# Proteome of human A549-ACE2 lung adenocarcinoma cells after mock or SARS-CoV-2 infection at 6 and 24 hours

A549 is a human lung adenocarcinoma cell line that is poorly infectable by SARS-CoV-2 unless it is engineered to express ACE2, the receptor the viral spike protein binds. Here, ACE2-expressing A549 cells were either mock infected or infected with SARS-CoV-2 at a multiplicity of infection of 3. They were harvested after 6 or 24 hours and their total protein content was profiled. Database searches included the viral proteins, so viral gene products can be followed alongside host proteins.

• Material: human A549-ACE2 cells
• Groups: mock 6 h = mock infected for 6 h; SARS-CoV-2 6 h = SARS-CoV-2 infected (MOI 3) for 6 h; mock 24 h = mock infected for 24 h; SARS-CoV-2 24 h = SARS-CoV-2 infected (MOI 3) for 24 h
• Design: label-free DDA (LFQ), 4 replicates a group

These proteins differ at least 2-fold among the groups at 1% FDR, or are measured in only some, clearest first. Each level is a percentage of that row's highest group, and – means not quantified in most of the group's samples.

• Rab GTPase-binding effector protein 1 (RABEP1)  mock 6 h = 77, SARS-CoV-2 6 h = 74, mock 24 h = 100, SARS-CoV-2 24 h = 5
• Plasminogen activator inhibitor 1 (SERPINE1)  mock 6 h = 4, SARS-CoV-2 6 h = 100, mock 24 h = 3, SARS-CoV-2 24 h = 49
• Chromodomain-helicase-DNA-binding protein 8 (CHD8)  mock 6 h = 77, SARS-CoV-2 6 h = 73, mock 24 h = 100, SARS-CoV-2 24 h = 12
• Fibulin-1 (FBLN1)  mock 6 h = 42, SARS-CoV-2 6 h = 100, mock 24 h = 8, SARS-CoV-2 24 h = 51
• Nucleoprotein (N) from Severe acute respiratory syndrome coronavirus 2  mock 6 h = –, SARS-CoV-2 6 h = 27, mock 24 h = –, SARS-CoV-2 24 h = 100
• Methionine synthase (MTR)  mock 6 h = 100, SARS-CoV-2 6 h = 95, mock 24 h = 85, SARS-CoV-2 24 h = 18
• Programmed cell death protein 4 (PDCD4)  mock 6 h = 50, SARS-CoV-2 6 h = 25, mock 24 h = 100, SARS-CoV-2 24 h = 33
• Zinc finger protein 703 (ZNF703)  mock 6 h = 100, SARS-CoV-2 6 h = 60, mock 24 h = 97, SARS-CoV-2 24 h = 20
• Membrane protein (M) from Severe acute respiratory syndrome coronavirus 2  mock 6 h = –, SARS-CoV-2 6 h = 13, mock 24 h = –, SARS-CoV-2 24 h = 100
• Sequestosome-1 (SQSTM1)  mock 6 h = 81, SARS-CoV-2 6 h = 100, mock 24 h = 40, SARS-CoV-2 24 h = 92
• Spike glycoprotein (S) from Severe acute respiratory syndrome coronavirus 2  mock 6 h = –, SARS-CoV-2 6 h = 36, mock 24 h = –, SARS-CoV-2 24 h = 100
• Caspase-2 (CASP2)  mock 6 h = 100, SARS-CoV-2 6 h = 70, mock 24 h = 61, SARS-CoV-2 24 h = 19
• S-phase kinase-associated protein 2 (SKP2)  mock 6 h = 100, SARS-CoV-2 6 h = 47, mock 24 h = 76, SARS-CoV-2 24 h = 22
• Nicotinamide N-methyltransferase (NNMT)  mock 6 h = 41, SARS-CoV-2 6 h = 61, mock 24 h = 30, SARS-CoV-2 24 h = 100
• Fibronectin (FN1)  mock 6 h = 13, SARS-CoV-2 6 h = 100, mock 24 h = –, SARS-CoV-2 24 h = 47
• Melanoma-associated antigen D1 (MAGED1)  mock 6 h = 88, SARS-CoV-2 6 h = 61, mock 24 h = 100, SARS-CoV-2 24 h = 16
• ORF3a protein (3a) from Severe acute respiratory syndrome coronavirus 2  mock 6 h = –, SARS-CoV-2 6 h = 39, mock 24 h = –, SARS-CoV-2 24 h = 100
• Interleukin-1 receptor-associated kinase 1 (IRAK1)  mock 6 h = 100, SARS-CoV-2 6 h = 90, mock 24 h = 91, SARS-CoV-2 24 h = 31
• MORF4 family-associated protein 1 (MRFAP1)  mock 6 h = 100, SARS-CoV-2 6 h = 56, mock 24 h = 58, SARS-CoV-2 24 h = 30
• Receptor-type tyrosine-protein phosphatase F (PTPRF)  mock 6 h = 63, SARS-CoV-2 6 h = 32, mock 24 h = 100, SARS-CoV-2 24 h = 25
• TATA-binding protein-associated factor 172 (BTAF1)  mock 6 h = 94, SARS-CoV-2 6 h = 100, mock 24 h = 90, SARS-CoV-2 24 h = 30
• Protein-glutamine gamma-glutamyltransferase 2 (TGM2)  mock 6 h = 45, SARS-CoV-2 6 h = 58, mock 24 h = 26, SARS-CoV-2 24 h = 100
• Ubiquitin-like protein 5 (UBL5)  mock 6 h = 100, SARS-CoV-2 6 h = 62, mock 24 h = 83, SARS-CoV-2 24 h = 37
• Mitochondrial import inner membrane translocase subunit Tim8 B (TIMM8B)  mock 6 h = 97, SARS-CoV-2 6 h = 84, mock 24 h = 100, SARS-CoV-2 24 h = 48
• Angiomotin (AMOT)  mock 6 h = 64, SARS-CoV-2 6 h = 49, mock 24 h = 100, SARS-CoV-2 24 h = 64
• Ubiquitin-conjugating enzyme E2 C (UBE2C)  mock 6 h = 100, SARS-CoV-2 6 h = 79, mock 24 h = 72, SARS-CoV-2 24 h = 46
• Mortality factor 4-like protein 1 (MORF4L1)  mock 6 h = 100, SARS-CoV-2 6 h = 64, mock 24 h = 77, SARS-CoV-2 24 h = 38
• Stearoyl-CoA desaturase (SCD)  mock 6 h = 97, SARS-CoV-2 6 h = 70, mock 24 h = 100, SARS-CoV-2 24 h = 47
• DNA repair protein complementing XP-C cells (XPC)  mock 6 h = 33, SARS-CoV-2 6 h = 38, mock 24 h = 100, SARS-CoV-2 24 h = 56
• Mortality factor 4-like protein 2 (MORF4L2)  mock 6 h = 100, SARS-CoV-2 6 h = 56, mock 24 h = 71, SARS-CoV-2 24 h = 42
• Kinesin-like protein KIF20A (KIF20A)  mock 6 h = 100, SARS-CoV-2 6 h = 53, mock 24 h = 58, SARS-CoV-2 24 h = 29
• Zinc finger protein 503 (ZNF503)  mock 6 h = 100, SARS-CoV-2 6 h = 84, mock 24 h = 77, SARS-CoV-2 24 h = 39
• Disks large-associated protein 5 (DLGAP5)  mock 6 h = 100, SARS-CoV-2 6 h = 76, mock 24 h = 80, SARS-CoV-2 24 h = 37
• Histone chaperone ASF1B (ASF1B)  mock 6 h = 100, SARS-CoV-2 6 h = 79, mock 24 h = 87, SARS-CoV-2 24 h = 42
• Outer kinetochore KNL1 complex subunit ZWINT (ZWINT)  mock 6 h = 100, SARS-CoV-2 6 h = 44, mock 24 h = 79, SARS-CoV-2 24 h = 24
• Small EDRK-rich factor 2 (SERF2)  mock 6 h = 100, SARS-CoV-2 6 h = 50, mock 24 h = 94, SARS-CoV-2 24 h = 36
• Apoptosis-stimulating of p53 protein 2 (TP53BP2)  mock 6 h = 85, SARS-CoV-2 6 h = 100, mock 24 h = 65, SARS-CoV-2 24 h = 30
• E3 ubiquitin-protein ligase RNF181 (RNF181)  mock 6 h = 99, SARS-CoV-2 6 h = 100, mock 24 h = 91, SARS-CoV-2 24 h = 33
• Prostaglandin F2 receptor negative regulator (PTGFRN)  mock 6 h = 47, SARS-CoV-2 6 h = 26, mock 24 h = 100, SARS-CoV-2 24 h = 60
• Serine/threonine-protein kinase Chk1 (CHEK1)  mock 6 h = 100, SARS-CoV-2 6 h = 96, mock 24 h = 76, SARS-CoV-2 24 h = 34
• ORF9b protein (9b) from Severe acute respiratory syndrome coronavirus 2  mock 6 h = –, SARS-CoV-2 6 h = 46, mock 24 h = –, SARS-CoV-2 24 h = 100
• Cyclin-dependent kinases regulatory subunit 2 (CKS2)  mock 6 h = 100, SARS-CoV-2 6 h = 77, mock 24 h = 82, SARS-CoV-2 24 h = 35
• ATPase family AAA domain-containing protein 2 (ATAD2)  mock 6 h = 100, SARS-CoV-2 6 h = 77, mock 24 h = 91, SARS-CoV-2 24 h = 41
• Ribosomal biogenesis factor (RBIS)  mock 6 h = 100, SARS-CoV-2 6 h = 50, mock 24 h = 69, SARS-CoV-2 24 h = 39
• Fanconi anemia group D2 protein (FANCD2)  mock 6 h = 100, SARS-CoV-2 6 h = 77, mock 24 h = 98, SARS-CoV-2 24 h = 37
• PCNA-associated factor (PCLAF)  mock 6 h = 100, SARS-CoV-2 6 h = 64, mock 24 h = 63, SARS-CoV-2 24 h = 34
• Origin recognition complex subunit 6 (ORC6)  mock 6 h = 100, SARS-CoV-2 6 h = 72, mock 24 h = 80, SARS-CoV-2 24 h = 43
• CUE domain-containing protein 2 (CUEDC2)  mock 6 h = 91, SARS-CoV-2 6 h = 64, mock 24 h = 100, SARS-CoV-2 24 h = 42
• ORF6 protein (6) from Severe acute respiratory syndrome coronavirus 2  mock 6 h = –, SARS-CoV-2 6 h = 36, mock 24 h = –, SARS-CoV-2 24 h = 100
• Epidermal growth factor receptor (EGFR)  mock 6 h = 68, SARS-CoV-2 6 h = 86, mock 24 h = 43, SARS-CoV-2 24 h = 100
• Protein Churchill (CHURC1)  mock 6 h = 100, SARS-CoV-2 6 h = 72, mock 24 h = 71, SARS-CoV-2 24 h = 43
• Centrosomal protein of 55 kDa (CEP55)  mock 6 h = 99, SARS-CoV-2 6 h = 90, mock 24 h = 100, SARS-CoV-2 24 h = 42
• E3 ubiquitin-protein ligase UHRF1 (UHRF1)  mock 6 h = 100, SARS-CoV-2 6 h = 71, mock 24 h = 91, SARS-CoV-2 24 h = 49
• Squalene synthase (FDFT1)  mock 6 h = 100, SARS-CoV-2 6 h = 93, mock 24 h = 79, SARS-CoV-2 24 h = 43
• ORF7a protein (7a) from Severe acute respiratory syndrome coronavirus 2  mock 6 h = –, SARS-CoV-2 6 h = 47, mock 24 h = –, SARS-CoV-2 24 h = 100
• RAD51-associated protein 1 (RAD51AP1)  mock 6 h = 91, SARS-CoV-2 6 h = 66, mock 24 h = 100, SARS-CoV-2 24 h = 37
• Retinal dehydrogenase 2 (ALDH1A2)  mock 6 h = 40, SARS-CoV-2 6 h = 43, mock 24 h = 100, SARS-CoV-2 24 h = 52
• Box C/D snoRNA protein 1 (ZNHIT6)  mock 6 h = 100, SARS-CoV-2 6 h = 66, mock 24 h = 72, SARS-CoV-2 24 h = 37
• Eukaryotic translation initiation factor 4E-binding protein 1 (EIF4EBP1)  mock 6 h = 60, SARS-CoV-2 6 h = 45, mock 24 h = 100, SARS-CoV-2 24 h = 45
• Lysosomal acid lipase/cholesteryl ester hydrolase (LIPA)  mock 6 h = 100, SARS-CoV-2 6 h = 85, mock 24 h = 68, SARS-CoV-2 24 h = 43
• Kinesin-like protein KIF22 (KIF22)  mock 6 h = 100, SARS-CoV-2 6 h = 70, mock 24 h = 96, SARS-CoV-2 24 h = 36
• Replicase polyprotein 1ab (rep) from Severe acute respiratory syndrome coronavirus 2  mock 6 h = –, SARS-CoV-2 6 h = 46, mock 24 h = –, SARS-CoV-2 24 h = 100
• Cell division cycle protein 20 homolog (CDC20)  mock 6 h = 100, SARS-CoV-2 6 h = 59, mock 24 h = 49, SARS-CoV-2 24 h = 36
• Integrin alpha-3 (ITGA3)  mock 6 h = 66, SARS-CoV-2 6 h = 83, mock 24 h = 47, SARS-CoV-2 24 h = 100
• Palmitoyl-protein thioesterase 1 (PPT1)  mock 6 h = 100, SARS-CoV-2 6 h = 82, mock 24 h = 94, SARS-CoV-2 24 h = 49
• Transcription elongation factor A protein-like 4 (TCEAL4)  mock 6 h = 90, SARS-CoV-2 6 h = 81, mock 24 h = 100, SARS-CoV-2 24 h = 46
• CCR4-NOT transcription complex subunit 8 (CNOT8)  mock 6 h = 80, SARS-CoV-2 6 h = 52, mock 24 h = 100, SARS-CoV-2 24 h = 40
• AN1-type zinc finger protein 6 (ZFAND6)  mock 6 h = 100, SARS-CoV-2 6 h = 75, mock 24 h = 83, SARS-CoV-2 24 h = 50
• Eukaryotic translation initiation factor 4E transporter (EIF4ENIF1)  mock 6 h = 80, SARS-CoV-2 6 h = 70, mock 24 h = 100, SARS-CoV-2 24 h = 46
• Coiled-coil domain-containing protein 85C (CCDC85C)  mock 6 h = 100, SARS-CoV-2 6 h = 94, mock 24 h = 99, SARS-CoV-2 24 h = 48
• Dolichol-phosphate mannosyltransferase subunit 1 (DPM1)  mock 6 h = 49, SARS-CoV-2 6 h = 56, mock 24 h = 100, SARS-CoV-2 24 h = 76
• HLA class I histocompatibility antigen, C alpha chain (HLA-C)  mock 6 h = 92, SARS-CoV-2 6 h = 49, mock 24 h = 100, SARS-CoV-2 24 h = 57
• Tripartite motif-containing protein 16 (TRIM16)  mock 6 h = 86, SARS-CoV-2 6 h = 100, mock 24 h = 46, SARS-CoV-2 24 h = 95
• Transcription factor SOX-9 (SOX9)  mock 6 h = 86, SARS-CoV-2 6 h = 58, mock 24 h = 100, SARS-CoV-2 24 h = 45
• Myristoylated alanine-rich C-kinase substrate (MARCKS)  mock 6 h = 68, SARS-CoV-2 6 h = 47, mock 24 h = 100, SARS-CoV-2 24 h = 89

The viral nucleoprotein, membrane protein, spike, ORF3a and replicase polyprotein were not detected in mock cells and were highest at 24 hours of infection, consistent with ongoing viral replication. Several proliferation-linked host proteins, including SKP2, UBE2C and PCLAF, were lowest in cells infected for 24 hours.